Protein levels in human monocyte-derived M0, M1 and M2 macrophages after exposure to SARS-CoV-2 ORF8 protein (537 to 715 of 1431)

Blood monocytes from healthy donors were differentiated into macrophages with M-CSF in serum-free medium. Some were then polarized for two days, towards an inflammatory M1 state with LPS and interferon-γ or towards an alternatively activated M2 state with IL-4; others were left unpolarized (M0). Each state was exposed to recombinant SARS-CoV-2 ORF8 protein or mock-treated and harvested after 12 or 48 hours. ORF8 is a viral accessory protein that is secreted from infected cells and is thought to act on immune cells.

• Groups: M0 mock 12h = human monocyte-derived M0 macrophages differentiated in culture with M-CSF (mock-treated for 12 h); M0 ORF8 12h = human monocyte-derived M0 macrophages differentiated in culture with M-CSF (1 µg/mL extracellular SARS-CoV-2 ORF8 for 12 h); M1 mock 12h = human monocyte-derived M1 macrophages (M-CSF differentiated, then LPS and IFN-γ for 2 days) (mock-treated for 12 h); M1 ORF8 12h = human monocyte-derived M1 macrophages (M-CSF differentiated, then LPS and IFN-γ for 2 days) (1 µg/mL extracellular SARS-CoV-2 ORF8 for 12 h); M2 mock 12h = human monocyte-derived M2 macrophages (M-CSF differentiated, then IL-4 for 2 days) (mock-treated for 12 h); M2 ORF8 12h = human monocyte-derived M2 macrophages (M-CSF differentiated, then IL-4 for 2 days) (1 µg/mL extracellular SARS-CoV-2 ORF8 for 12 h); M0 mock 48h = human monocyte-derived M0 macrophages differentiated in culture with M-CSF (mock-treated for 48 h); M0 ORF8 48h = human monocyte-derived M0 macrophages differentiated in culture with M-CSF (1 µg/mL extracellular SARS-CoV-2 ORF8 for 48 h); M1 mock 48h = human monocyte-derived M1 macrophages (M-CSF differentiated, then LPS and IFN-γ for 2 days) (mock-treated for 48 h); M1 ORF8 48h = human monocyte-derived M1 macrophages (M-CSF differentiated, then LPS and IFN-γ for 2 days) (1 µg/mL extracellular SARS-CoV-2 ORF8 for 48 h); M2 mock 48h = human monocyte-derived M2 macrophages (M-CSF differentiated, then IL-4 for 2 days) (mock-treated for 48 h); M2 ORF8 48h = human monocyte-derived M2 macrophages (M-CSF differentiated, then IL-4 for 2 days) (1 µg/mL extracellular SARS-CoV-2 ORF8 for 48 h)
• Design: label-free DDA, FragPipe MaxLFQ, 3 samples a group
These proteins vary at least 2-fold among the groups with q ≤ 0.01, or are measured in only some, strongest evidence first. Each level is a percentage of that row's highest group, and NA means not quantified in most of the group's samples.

Gene,Protein,M0 mock 12h,M0 ORF8 12h,M1 mock 12h,M1 ORF8 12h,M2 mock 12h,M2 ORF8 12h,M0 mock 48h,M0 ORF8 48h,M1 mock 48h,M1 ORF8 48h,M2 mock 48h,M2 ORF8 48h
IFIT5,Interferon-induced protein with tetratricopeptide repeats 5,38,40,87,100,51,51,37,36,77,82,45,37
ETFDH,"Electron transfer flavoprotein-ubiquinone oxidoreductase, mitochondrial",54,53,87,76,53,46,66,61,100,99,62,51
PALLD,Palladin,NA,24,NA,NA,100,99,NA,NA,NA,NA,98,77
ATP6V1F,V-type proton ATPase subunit F,31,28,100,91,35,70,30,37,71,79,34,63
MPP1,55 kDa erythrocyte membrane protein,56,63,100,84,46,50,56,58,98,80,53,63
EIF1,Eukaryotic translation initiation factor 1,31,32,34,48,46,100,27,39,21,35,37,81
EEF1G,Elongation factor 1-gamma,92,77,51,66,92,100,74,75,46,55,83,92
NANS,N-acetylneuraminate-9-phosphate synthase,100,79,48,57,82,79,94,79,58,57,72,69
PDCD10,Programmed cell death protein 10,100,75,47,57,89,91,81,71,41,48,78,85
HLA-DMA,"HLA class II histocompatibility antigen, DM alpha chain",80,93,37,38,76,66,100,80,38,42,82,66
EIF3E,Eukaryotic translation initiation factor 3 subunit E,82,65,49,57,90,100,69,71,44,56,79,85
ARHGAP4,Rho GTPase-activating protein 4,98,90,42,48,90,86,100,91,48,43,94,88
MCOLN1,Mucolipin-1,79,79,39,28,90,59,90,72,33,27,100,76
ZNF326,DBIRD complex subunit ZNF326,45,53,100,93,52,55,46,54,99,97,61,59
EHD1,EH domain-containing protein 1,49,43,82,100,51,51,42,46,71,73,49,48
SLC3A2,Amino acid transporter heavy chain SLC3A2,46,49,100,85,49,46,46,53,91,79,56,54
LGALS3,Galectin-3,25,18,32,26,27,100,26,30,16,20,25,74
CTSK,Cathepsin K,89,79,45,34,72,75,98,100,59,76,81,90
SERPINB2,Plasminogen activator inhibitor 2,86,84,77,100,61,54,61,48,90,75,42,34
FKBP8,Peptidyl-prolyl cis-trans isomerase FKBP8,85,100,53,49,90,91,83,87,48,57,90,85
TAGLN2,Transgelin-2,27,22,100,91,28,92,21,38,53,55,22,68
CORO1A,Coronin-1A,100,75,43,51,74,68,84,70,42,48,68,63
PIK3AP1,Phosphoinositide 3-kinase adapter protein 1,49,42,90,100,71,61,43,40,83,74,65,51
PAPSS1,Bifunctional 3'-phosphoadenosine 5'-phosphosulfate synthase 1,84,86,47,44,92,100,84,79,46,45,81,81
EEF1D,Elongation factor 1-delta,90,77,53,68,98,100,73,76,44,59,78,87
CACYBP,Calcyclin-binding protein,100,76,46,57,89,84,92,83,51,65,98,90
VIM,Vimentin,81,92,52,51,98,86,94,100,37,45,97,96
VNN1,Pantetheinase,78,81,48,39,49,47,100,80,51,42,57,46
CAP1,Adenylyl cyclase-associated protein 1,100,81,48,60,94,94,86,84,45,58,86,89
TOMM22,Mitochondrial import receptor subunit TOM22 homolog,42,51,77,81,51,51,50,53,86,100,66,57
SPRYD4,SPRY domain-containing protein 4,46,56,85,80,44,41,50,49,92,100,55,53
HAAO,"3-hydroxyanthranilate 3,4-dioxygenase",100,82,37,52,60,74,76,70,34,47,63,60
STK10,Serine/threonine-protein kinase 10,100,99,54,64,95,88,96,91,49,58,85,76
SPPL2A,Signal peptide peptidase-like 2A,41,50,97,80,39,34,46,47,100,93,52,41
ALDH1L2,Mitochondrial 10-formyltetrahydrofolate dehydrogenase,100,88,NA,NA,41,35,88,67,NA,NA,34,NA
RAP2C,Ras-related protein Rap-2c,49,47,99,80,47,42,54,52,100,82,50,49
ADAM8,Disintegrin and metalloproteinase domain-containing protein 8,100,90,38,31,60,49,86,79,NA,31,58,62
PPIF,"Peptidyl-prolyl cis-trans isomerase F, mitochondrial",26,26,100,67,29,54,25,39,68,63,26,53
KCNAB2,Voltage-gated potassium channel subunit beta-2,100,86,47,54,87,88,88,84,48,56,79,74
CLEC4E,C-type lectin domain family 4 member E,22,36,92,66,NA,NA,40,43,100,73,NA,NA
UCHL3,Ubiquitin carboxyl-terminal hydrolase isozyme L3,100,79,40,49,77,60,85,72,41,41,61,54
EML4,Echinoderm microtubule-associated protein-like 4,61,50,53,62,100,97,49,53,51,58,92,94
CASP1,Caspase-1,100,84,78,88,58,59,93,82,82,83,50,46
EIF3K,Eukaryotic translation initiation factor 3 subunit K,75,69,46,55,93,100,69,68,39,53,75,88
GBE1,"1,4-alpha-glucan-branching enzyme",100,78,45,50,76,67,87,77,48,51,62,61
ATG7,Ubiquitin-like modifier-activating enzyme ATG7,100,82,45,56,85,85,79,80,44,47,68,69
IRGQ,Immunity-related GTPase family Q protein,100,82,48,58,84,89,77,78,37,48,81,75
RHBDF2,Inactive rhomboid protein 2,69,67,100,89,42,48,75,81,100,85,55,51
AGTRAP,Type-1 angiotensin II receptor-associated protein,49,53,77,70,31,23,66,78,98,100,34,30
RALB,Ras-related protein Ral-B,45,50,91,77,55,50,53,51,100,84,56,54
CISD1,CDGSH iron-sulfur domain-containing protein 1,46,51,94,86,45,40,54,54,98,100,48,48
NARS1,"Asparagine--tRNA ligase, cytoplasmic",100,81,49,64,94,91,76,75,45,55,82,80
LHPP,Phospholysine phosphohistidine inorganic pyrophosphate phosphatase,100,72,43,39,62,63,92,74,47,49,61,66
CHMP4A,Charged multivesicular body protein 4a,88,80,46,55,89,100,72,75,42,53,76,80
AKAP8L,A-kinase anchor protein 8-like,59,59,78,81,49,42,70,69,100,94,62,49
BPNT1,"3'(2'),5'-bisphosphate nucleotidase 1",71,48,41,45,100,87,58,50,45,50,94,78
LAPTM5,Lysosomal-associated transmembrane protein 5,38,54,95,100,52,52,50,53,60,77,54,53
GNS,N-acetylglucosamine-6-sulfatase,66,71,57,48,79,71,82,71,67,56,100,83
AMPD2,AMP deaminase 2,52,42,47,50,86,83,50,40,39,42,100,76
FAR1,Fatty acyl-CoA reductase 1,40,53,51,71,44,50,41,58,50,100,46,53
HPCAL1,Hippocalcin-like protein 1,88,69,46,55,97,100,65,68,39,42,73,70
FGR,Tyrosine-protein kinase Fgr,68,77,56,49,91,81,75,81,54,61,100,98
ACAT2,"Acetyl-CoA acetyltransferase, cytosolic",81,60,39,49,92,100,58,65,37,44,71,92
G6PD,Glucose-6-phosphate 1-dehydrogenase,66,54,46,56,89,86,57,63,47,66,92,100
ARHGAP1,Rho GTPase-activating protein 1,100,81,49,57,78,81,81,74,46,51,71,67
CAB39,Calcium-binding protein 39,100,87,46,58,87,88,84,79,45,48,76,73
MBNL1,Muscleblind-like protein 1,25,NA,60,47,40,100,18,33,41,38,23,54
DPP4,Dipeptidyl peptidase 4,58,82,41,40,42,42,100,81,56,42,50,36
SDHA,"Succinate dehydrogenase [ubiquinone] flavoprotein subunit, mitochondrial",48,55,86,76,52,47,57,56,100,93,66,57
CTNNB1,Catenin beta-1,25,18,NA,NA,73,57,19,18,21,NA,100,77
CTSD,Cathepsin D,76,77,39,35,73,100,82,90,36,42,64,94
DHRS9,Dehydrogenase/reductase SDR family member 9,87,96,54,51,59,54,100,87,56,64,45,47
LASP1,LIM and SH3 domain protein 1,100,81,47,61,97,97,82,79,43,53,76,81
RPS6KA1,Ribosomal protein S6 kinase alpha-1,85,65,50,54,100,87,72,65,47,51,83,77
TOP1,DNA topoisomerase 1,45,50,94,79,57,54,50,54,100,85,67,58
AARS2,"Alanine--tRNA ligase, mitochondrial",37,40,100,85,47,34,34,36,98,77,51,47
SCD,Stearoyl-CoA desaturase,26,24,100,92,22,NA,33,49,37,44,23,NA
ALOX5,Polyunsaturated fatty acid 5-lipoxygenase,44,46,82,77,NA,NA,54,45,100,84,NA,NA
CCPG1,Cell cycle progression protein 1,43,56,89,86,48,44,55,71,91,100,64,63
ATP6V1G1,V-type proton ATPase subunit G 1,35,29,100,83,42,65,32,42,78,79,35,65
SLC26A6,Solute carrier family 26 member 6,33,38,43,35,71,53,48,38,50,44,100,75
ACAP2,"Arf-GAP with coiled-coil, ANK repeat and PH domain-containing protein 2",100,77,49,52,77,71,89,77,47,52,73,72
CYB561A3,Lysosomal membrane ascorbate-dependent ferrireductase CYB561A3,92,74,60,53,40,32,100,63,83,94,33,28
APOE,Apolipoprotein E,71,69,45,47,60,46,100,89,56,64,74,60
UBXN7,UBX domain-containing protein 7,94,91,41,54,85,75,100,77,58,49,78,59
GCC2,GRIP and coiled-coil domain-containing protein 2,51,56,92,88,61,62,46,46,100,88,64,64
SLC2A5,"Solute carrier family 2, facilitated glucose transporter member 5",86,95,NA,NA,45,43,100,96,NA,NA,43,54
ORM1,Alpha-1-acid glycoprotein 1,NA,NA,33,NA,NA,NA,NA,NA,100,20,NA,NA
FKBP4,Peptidyl-prolyl cis-trans isomerase FKBP4,86,73,48,65,91,95,90,90,53,71,100,93
NMNAT1,Nicotinamide/nicotinic acid mononucleotide adenylyltransferase 1,71,75,91,87,58,41,85,74,100,97,67,59
ANXA4,Annexin A4,85,69,43,53,100,87,73,66,47,51,83,71
CD74,HLA class II histocompatibility antigen gamma chain,74,97,50,60,90,94,93,93,48,71,97,100
CMKLR1,Chemerin-like receptor 1,32,36,98,74,NA,NA,40,51,100,73,NA,NA
GCLC,Glutamate--cysteine ligase catalytic subunit,100,78,48,55,77,76,80,83,40,53,65,63
MICU1,"Calcium uptake protein 1, mitochondrial",57,68,93,82,45,44,65,64,100,95,52,48
SIGLEC9,Sialic acid-binding Ig-like lectin 9,98,93,65,45,92,78,96,100,51,43,88,89
EIF5B,Eukaryotic translation initiation factor 5B,88,81,58,64,95,100,83,92,49,62,89,92
RPS21,Small ribosomal subunit protein eS21,41,27,35,33,54,100,28,33,23,29,37,79
CELF2,CUGBP Elav-like family member 2,33,32,86,63,46,100,23,39,53,56,30,86
SNX29,Sorting nexin-29,100,93,50,53,99,93,98,88,46,60,87,84
CRABP2,Cellular retinoic acid-binding protein 2,20,NA,NA,NA,51,52,26,28,NA,NA,97,100
HMGB3,High mobility group protein B3,100,80,47,57,66,62,82,63,45,40,42,43
TST,Thiosulfate sulfurtransferase,64,63,99,96,49,48,69,63,100,93,56,45
CA2,Carbonic anhydrase 2,59,39,40,42,88,100,42,49,34,33,58,91
FTL,Ferritin light chain,34,45,65,64,38,41,44,49,100,81,49,45
ARHGAP45,Rho GTPase-activating protein 45,80,73,90,100,67,67,74,64,91,93,55,48
MFN1,Mitofusin-1,44,41,100,86,52,47,41,47,92,85,54,55
HK2,Hexokinase-2,70,76,79,100,41,55,55,58,78,74,44,62
DGKZ,Diacylglycerol kinase zeta,85,100,55,51,77,79,93,89,46,60,75,81
ADAM9,Disintegrin and metalloproteinase domain-containing protein 9,74,85,56,44,72,62,94,100,63,59,84,78
MANBA,Beta-mannosidase,64,77,56,47,71,76,97,95,76,70,100,100
GLG1,Golgi apparatus protein 1,76,81,60,46,91,78,82,83,60,61,100,92
SPART,Spartin,80,75,40,46,97,92,82,75,46,58,100,82
MAN1A1,"Mannosyl-oligosaccharide 1,2-alpha-mannosidase IA",47,53,100,75,80,78,42,55,76,61,80,82
UBAP2L,Ubiquitin-associated protein 2-like,72,61,57,68,98,100,60,58,49,60,74,91
HSPE1,"10 kDa heat shock protein, mitochondrial",25,25,100,78,41,90,32,44,69,72,38,91
UAP1L1,UDP-N-acetylhexosamine pyrophosphorylase-like protein 1,100,76,47,52,86,79,81,77,48,48,76,77
EIF3G,Eukaryotic translation initiation factor 3 subunit G,85,71,46,61,90,100,71,76,46,60,79,92
PNPT1,"Polyribonucleotide nucleotidyltransferase 1, mitochondrial",48,56,91,80,49,47,50,54,100,93,64,56
GNPDA1,Glucosamine-6-phosphate deaminase 1,100,84,45,57,85,79,87,78,48,53,70,68
H3-3A,Histone H3.3,29,64,85,56,NA,NA,33,44,100,82,19,16
TMEM41A,Transmembrane protein 41A,46,51,95,84,32,NA,35,44,100,88,39,45
SEMA4A,Semaphorin-4A,NA,24,100,85,NA,NA,NA,23,92,70,NA,NA
BCKDK,Branched-chain alpha-ketoacid dehydrogenase kinase,48,52,84,75,69,64,56,54,100,91,84,74
TRABD,TraB domain-containing protein,39,49,100,86,51,42,36,41,83,72,60,47
LRRC47,Leucine-rich repeat-containing protein 47,100,76,47,54,79,80,86,78,49,56,79,74
TRAF3IP3,TRAF3-interacting JNK-activating modulator,69,69,95,82,47,51,72,65,96,100,51,45
ANXA6,Annexin A6,100,82,47,57,88,79,88,83,48,49,73,67
H2BC12,Histone H2B type 1-K,59,72,86,78,34,35,67,57,100,84,55,48
SLC27A3,Long-chain fatty acid transport protein 3,57,66,56,46,83,77,60,65,48,54,86,100
ADH5,Alcohol dehydrogenase class-3,100,69,46,51,76,70,80,75,49,53,62,62
SCAF1,"Splicing factor, arginine/serine-rich 19",45,56,95,91,44,47,49,42,100,86,44,44
NHLRC3,NHL repeat-containing protein 3,80,76,55,45,96,86,77,62,51,44,100,85
EZR,Ezrin,98,86,49,55,96,90,96,91,49,52,100,90
FGD2,"FYVE, RhoGEF and PH domain-containing protein 2",61,56,42,44,100,91,58,45,34,NA,86,84
SHMT1,"Serine hydroxymethyltransferase, cytosolic",100,67,NA,NA,45,40,80,57,NA,NA,35,36
EIF3CL,Eukaryotic translation initiation factor 3 subunit C-like protein,79,72,55,65,94,100,72,73,48,59,81,89
BLVRB,Flavin reductase (NADPH),59,45,38,40,71,100,44,59,30,33,50,81
SON,Protein SON,50,71,100,95,62,64,52,62,97,94,61,60
CPPED1,Serine/threonine-protein phosphatase CPPED1,100,76,42,53,74,69,80,74,42,46,64,61
TREM2,Triggering receptor expressed on myeloid cells 2,29,43,NA,NA,77,74,37,33,NA,NA,89,100
MRPS10,Small ribosomal subunit protein uS10m,54,81,85,89,35,NA,58,67,100,89,61,NA
DNAJA3,"DnaJ homolog subfamily A member 3, mitochondrial",40,55,81,70,44,50,60,63,96,100,52,49
SMS,Spermine synthase,100,83,44,52,79,71,85,76,46,46,61,53
TMEM63B,Mechanosensitive cation channel TMEM63B,40,34,100,75,59,61,38,38,100,69,50,41
RASAL3,RAS protein activator like-3,45,47,100,83,36,NA,45,42,97,76,38,NA
GLOD4,Glyoxalase domain-containing protein 4,100,70,45,58,75,72,84,75,48,59,69,61
TPMT,Thiopurine S-methyltransferase,100,72,49,62,97,83,71,71,46,57,79,68
NTAN1,Protein N-terminal asparagine amidohydrolase,100,68,44,46,72,65,77,72,43,50,60,52
PDLIM2,PDZ and LIM domain protein 2,100,73,33,44,80,89,77,64,35,33,62,69
PPP3CA,Protein phosphatase 3 catalytic subunit alpha,100,88,46,57,90,82,86,75,45,49,75,85
SDCBP,Syntenin-1,47,68,87,100,49,62,50,60,79,86,49,52
NQO1,NAD(P)H dehydrogenase [quinone] 1,97,65,66,100,63,63,68,75,54,98,38,62
ATP6V1D,V-type proton ATPase subunit D,57,53,85,78,58,50,55,53,100,93,64,59
APPL1,DCC-interacting protein 13-alpha,100,83,50,56,89,81,92,83,47,47,80,74
GPI,Glucose-6-phosphate isomerase,100,69,47,55,94,86,78,76,46,51,75,82
SCO1,"Protein SCO1 homolog, mitochondrial",50,53,88,89,52,48,58,58,97,100,61,52
CYTH1,Cytohesin-1,57,53,46,57,100,92,50,54,49,62,95,85
YTHDF3,YTH domain-containing family protein 3,88,74,57,70,98,100,75,75,49,66,85,98
CD22,B-cell receptor CD22,76,73,NA,NA,31,28,100,68,NA,NA,34,NA
HEBP2,Heme-binding protein 2,100,77,53,66,53,51,76,66,54,61,43,40
TOR1B,Torsin-1B,48,51,100,94,61,56,45,46,92,91,64,47
TMEM205,Transmembrane protein 205,55,60,90,71,49,47,66,70,100,88,58,53
NDUFS6,"NADH dehydrogenase [ubiquinone] iron-sulfur protein 6, mitochondrial",26,22,100,76,36,92,30,36,69,61,29,78
SRP9,Signal recognition particle 9 kDa protein,52,45,41,38,74,100,48,72,35,37,59,100
ZBED1,E3 SUMO-protein ligase ZBED1,56,70,88,100,44,61,79,80,87,87,56,67
DDAH2,Putative hydrolase DDAH2,62,47,32,41,57,100,59,74,28,33,52,94
VPS35,Vacuolar protein sorting-associated protein 35,92,71,50,57,93,100,74,73,49,55,83,92
NUCB2,Nucleobindin-2,87,100,54,53,85,77,92,92,45,46,77,65
LAT2,Linker for activation of T-cells family member 2,36,41,100,90,NA,NA,41,37,90,88,NA,NA
SH3KBP1,SH3 domain-containing kinase-binding protein 1,76,69,51,61,96,100,71,62,45,54,77,71
MREG,Melanoregulin,50,57,66,57,88,75,50,65,59,61,100,99
CERT1,Ceramide transfer protein,100,90,49,62,96,90,83,82,46,57,79,73
MGST1,Microsomal glutathione S-transferase 1,44,43,84,75,49,46,47,53,100,99,51,54
MCU,"Calcium uniporter protein, mitochondrial",67,76,84,81,51,48,75,74,100,97,58,53
PDAP1,28 kDa heat- and acid-stable phosphoprotein,97,73,51,64,100,95,75,79,41,52,76,74
BSCL2,Seipin,55,69,47,37,76,67,70,71,51,53,95,100
CDV3,Protein CDV3 homolog,100,79,46,64,80,77,77,71,43,58,63,66
QRSL1,"Glutamyl-tRNA(Gln) amidotransferase subunit A, mitochondrial",NA,NA,89,86,42,46,NA,43,95,100,NA,37